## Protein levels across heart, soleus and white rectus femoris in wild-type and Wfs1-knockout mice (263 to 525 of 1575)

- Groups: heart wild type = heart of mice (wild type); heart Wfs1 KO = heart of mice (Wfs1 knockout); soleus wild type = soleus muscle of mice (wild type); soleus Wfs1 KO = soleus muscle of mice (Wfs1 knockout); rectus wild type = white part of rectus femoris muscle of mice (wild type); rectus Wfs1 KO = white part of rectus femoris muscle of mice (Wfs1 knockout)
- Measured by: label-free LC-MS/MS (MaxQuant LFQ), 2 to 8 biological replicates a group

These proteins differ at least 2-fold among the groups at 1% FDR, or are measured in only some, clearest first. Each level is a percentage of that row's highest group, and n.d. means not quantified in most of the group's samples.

gene name	heart wild type	heart Wfs1 KO	soleus wild type	soleus Wfs1 KO	rectus wild type	rectus Wfs1 KO
Aldh5a1	87	100	32	24	6	27
Rpl4	100	92	5	2	6	5
Cox4i1	97	100	30	8	7	10
Sptan1	96	100	9	28	7	24
Acadm	100	89	52	34	11	29
Rhot1	45	100	6	6	n.d.	11
Uqcrq	100	94	30	15	11	17
Uqcrc2	100	98	24	17	11	18
Rpl18	100	95	15	7	19	15
Thop1	11	17	82	86	100	58
Aamdc	5	10	22	17	100	18
Col1a1	40	48	11	100	3	5
Cbr4	84	100	19	15	5	12
Phb2	99	100	22	5	9	9
Dhdh	8	10	11	34	100	50
Pakap	65	100	15	22	n.d.	5
Tppp3	4	5	100	63	19	15
Rps23	100	84	19	9	17	14
Dync1h1	88	100	14	4	10	5
Lgalsl	8	7	59	100	69	53
Gcdh	87	100	36	21	9	20
Echs1	88	100	25	30	10	30
Adsl	16	16	80	78	100	68
Rpl6	94	100	7	6	11	12
Gpi	13	16	41	54	100	71
Anxa11	22	22	74	17	100	20
Dcakd	100	65	18	7	9	5
Ndufa3	70	100	15	6	7	11
Pitpna	11	12	25	25	100	42
Lnpep	90	100	20	8	4	9
Sdha	100	97	28	26	12	29
Pck2	3	9	18	100	5	90
Decr1	88	100	10	10	7	12
Rpl10a	51	100	4	7	7	10
Uqcrc1	100	93	31	21	12	20
Lgals3	7	4	25	70	20	100
Ilk	92	100	9	7	4	20
Mlycd	100	98	37	26	3	27
Rps2	100	79	11	6	16	16
Manf	9	11	13	64	15	100
Rps18	100	86	18	8	31	15
Acadl	100	96	52	36	11	33
Atp1a1	99	100	12	10	12	12
Rpl15	100	96	7	9	14	14
Txnrd1	15	18	69	76	100	62
Cyc1	100	90	32	17	11	19
Cmya5	13	15	58	59	100	60
Nme3	95	100	7	10	10	14
Lum	13	11	63	85	100	93
Crat	94	100	16	19	6	25
Cox6a1	100	92	7	5	n.d.	8
Tufm	100	85	17	13	13	18
Ndufb8	100	92	26	7	9	13
Blmh	16	14	56	90	100	84
Etfb	97	100	56	36	16	26
Dnaja3	94	100	3	3	n.d.	n.d.
Stbd1	n.d.	n.d.	6	24	77	100
Rpl31	100	91	9	6	n.d.	n.d.
Uqcr10	100	99	24	19	13	17
Etfdh	100	96	39	34	13	26
Cox7b	100	61	23	4	5	6
Ndufab1	100	84	21	11	14	15
Ppm1b	15	17	91	100	49	46
Nudt16	n.d.	6	60	100	18	52
Adi1	7	7	25	39	100	23
Lcmt1	6	10	55	65	100	58
Etfrf1	100	98	60	35	10	25
Pdk1	100	73	48	25	6	22
Hsph1	14	7	36	47	100	63
Prps1	11	16	17	45	100	42
Nars1	14	14	58	97	100	73
Rps6ka3	3	9	26	13	100	37
Hspb2	19	15	88	100	65	37
Tpt1	19	22	67	100	68	70
Timm10	92	100	24	29	9	16
Acot13	100	90	31	26	11	27
Mb	43	40	100	62	6	17
Tsn	6	14	50	100	20	44
Pygb	100	100	9	8	8	11
Sars1	12	14	47	100	69	71
Rpl35	100	52	9	9	9	7
Mpc2	100	99	38	12	14	17
Acad8	89	100	3	2	n.d.	5
Dnaja2	100	97	31	13	12	8
Col1a2	14	18	9	100	2	2
Ap2m1	69	100	25	8	8	14
Mpc1	94	100	46	17	17	12
Erp44	17	16	29	48	100	67
Pdia6	17	18	20	65	37	100
Acyp2	15	18	58	48	100	45
Ugp2	18	17	100	66	89	80
Cpt2	100	86	57	53	16	38
Usp47	9	5	89	66	100	53
Xirp1	49	48	48	100	4	10
Atp5mk	100	97	32	19	11	16
Rpl24	95	100	10	8	12	10
Czib	13	11	52	39	100	43
Eci1	100	86	60	37	13	26
Rpl22	85	100	13	14	11	10
Atp5po	100	96	32	18	12	28
Ppp1r3a	11	11	20	22	100	58
Ndufaf4	100	72	15	8	7	8
Camk2d	100	93	7	17	32	38
Myl6b	7	7	62	100	3	8
Ubac1	14	8	64	27	100	45
Camk2g	11	13	20	24	100	70
Col6a2	90	100	21	15	4	5
Oxct1	100	95	72	44	14	25
Rpl23	100	74	n.d.	8	10	10
Tomm20	100	84	11	10	6	n.d.
Sh3bgr	13	14	21	26	100	48
Mtch2	100	91	32	11	16	16
Ndufaf3	90	100	15	30	9	23
Sdhd	78	100	19	14	11	15
Etfa	100	90	56	38	16	30
Aars1	16	14	63	100	87	65
Ech1	96	100	13	18	8	20
Fdps	11	16	40	58	100	45
Atp5pf	81	100	19	14	10	19
Ddah1	12	11	31	56	100	25
Perm1	92	100	24	8	n.d.	5
Tmem65	73	100	35	8	n.d.	11
Col6a1	100	96	25	29	11	10
Atp1b1	100	100	79	59	6	21
Mcee	100	87	67	65	9	26
Mybpc1	n.d.	n.d.	74	100	4	42
Pnpt1	100	52	11	7	n.d.	5
Atp5pd	95	100	39	23	13	27
Atp5mg	100	88	45	38	13	29
Sar1b	10	13	17	15	100	53
Mtnd4	61	100	16	11	6	5
Acadvl	100	95	51	34	13	36
Oxnad1	100	95	35	30	6	33
Pon2	12	9	50	73	84	100
Rpl9	100	83	n.d.	11	9	7
Prune1	12	13	100	55	74	50
Uqcrh	100	94	30	19	12	20
Popdc1	99	100	4	n.d.	20	n.d.
Abhd10	100	74	7	12	6	9
Psat1	n.d.	n.d.	3	100	n.d.	81
Cutc	11	16	100	87	28	41
Ppib	100	98	18	31	20	57
Serpinh1	100	80	10	27	32	67
Pfkm	15	14	53	54	78	100
Eno1	19	21	39	51	100	70
Atad1	66	100	13	6	7	n.d.
Hspg2	95	100	18	19	20	27
Smox	n.d.	n.d.	n.d.	n.d.	100	4
Slc25a3	89	100	35	13	11	17
Mtch1	100	96	12	4	n.d.	n.d.
Sdhb	100	95	34	31	15	31
Tpm4	100	96	11	10	22	22
Jph2	37	36	6	17	100	62
Vps29	100	81	22	41	11	25
Lamb2	100	90	24	35	4	16
Rps10	83	100	18	16	30	10
Rps8	78	100	14	8	23	16
Mrps31	77	100	n.d.	3	n.d.	n.d.
Lpl	91	100	30	25	2	11
Lrpap1	13	11	13	38	100	88
Micos10	100	83	23	11	n.d.	7
Tmem126a	100	87	7	6	13	9
Ehd1	79	100	34	39	20	41
Rps9	100	100	11	6	10	6
Cisd1	96	100	34	12	17	15
Hdlbp	100	99	7	30	41	36
Gstk1	79	100	46	37	14	31
Serpinb6	16	18	67	100	93	75
Asb13	15	17	79	100	87	85
Vdac3	100	95	34	12	16	16
Mgst3	76	100	21	7	9	13
Rpl18a	100	75	4	n.d.	n.d.	n.d.
Me1	12	13	16	18	84	100
Actr3	85	100	7	31	10	38
Ank3	7	n.d.	31	100	43	61
Acsf3	100	86	20	14	10	22
Sptb	100	99	4	8	10	26
Myom2	20	25	7	15	100	75
Rpl10/Rpl10l	100	81	14	12	23	17
Dusp3	16	16	20	43	100	47
Gsn	98	100	7	32	12	10
Ola1	22	23	46	43	100	49
Coq5	100	76	47	7	7	12
Ociad1	97	100	23	17	14	13
Ganc	17	21	60	89	100	88
Fam162a	100	94	31	19	13	17
Ube2v1	27	21	72	81	100	67
Rps15a	100	87	16	15	30	18
Ehd2	84	100	28	45	13	51
Pdia4	19	14	30	72	50	100
Pgm5	96	100	29	25	11	25
Mapk9	10	10	36	34	100	70
Plin3	62	62	100	78	15	40
Amacr	90	92	100	69	8	14
Gipc1	8	5	100	39	18	15
Ybx3	23	20	100	89	91	62
Hadh	100	84	53	48	16	48
Echdc3	82	100	n.d.	n.d.	n.d.	8
Sco1	100	86	17	33	11	32
Tubb5	100	80	39	28	10	16
Pacsin2	100	86	17	26	9	15
Cd36	76	100	23	13	5	24
Aarsd1	19	17	72	58	100	53
Myom1	25	29	10	25	100	73
Slc16a1	81	100	20	7	7	n.d.
Prpsap1	10	23	14	42	100	47
Vdac1	100	97	45	16	20	17
Phgdh	n.d.	n.d.	8	83	4	100
Rps7	93	100	29	15	37	19
Prmt5	13	13	66	100	71	80
Hspa5	24	25	23	97	28	100
Abracl	80	100	12	15	n.d.	27
Flna	43	100	19	76	5	81
Palmd	100	97	21	9	n.d.	22
Acp1	19	19	71	51	100	43
Pgp	23	25	82	100	88	85
Cand2	30	33	40	11	100	22
Pepd	19	17	52	63	100	99
Cacna1s	n.d.	n.d.	25	16	100	47
Atp5f1c	100	81	43	30	14	32
Cfd	10	12	31	73	51	100
Tigar	13	13	21	24	100	49
Mtco1	18	100	6	5	n.d.	n.d.
Ndufa1	100	46	26	15	9	15
Fau	100	90	15	13	27	16
Ilf3	10	5	70	38	90	100
Hyou1	19	14	42	74	51	100
Serpinb9b	9	12	36	100	16	100
Rpl27a	97	100	12	11	16	11
Nudt8	81	100	25	24	5	20
Cacnb3	n.d.	13	33	n.d.	100	43
Mlec	12	11	n.d.	14	47	100
Pfkl	67	60	13	7	100	36
Ogt	12	6	99	65	100	37
Acot7	87	100	16	26	n.d.	14
Uba5	14	17	31	100	23	63
Dhx9	64	100	7	33	42	40
Kyat3	88	100	59	76	16	54
Vps26a	100	74	10	28	n.d.	15
Uba2	6	5	100	38	14	8
Slc2a4	82	100	25	11	7	16
Rps11	98	100	13	15	35	18
Cycs	100	100	30	40	16	44
Rps13	100	84	23	16	32	17
Atp5f1a	100	94	45	36	17	33
Eif4e3	36	42	40	6	100	46
Fabp3	89	100	88	44	19	26
Gars1	26	25	48	100	94	78
Tmem109	15	13	15	30	100	65
Ufm1	17	18	20	100	38	54
Slc25a42	100	95	22	6	8	17
Lpin1	9	4	100	26	21	21
Acsf2	84	100	20	20	5	20
Eef1g	31	26	81	95	100	86
Hspa8	33	31	66	81	100	82
S100a1	88	100	24	16	21	16
Kpna3	23	22	62	34	100	51
Fga	100	64	40	19	38	18
Coro7	9	7	23	100	20	40
Idh3b	93	100	45	18	30	33
Acad10	100	88	n.d.	n.d.	n.d.	8
Higd2a	70	100	12	7	5	8
Ghitm	75	100	15	15	n.d.	n.d.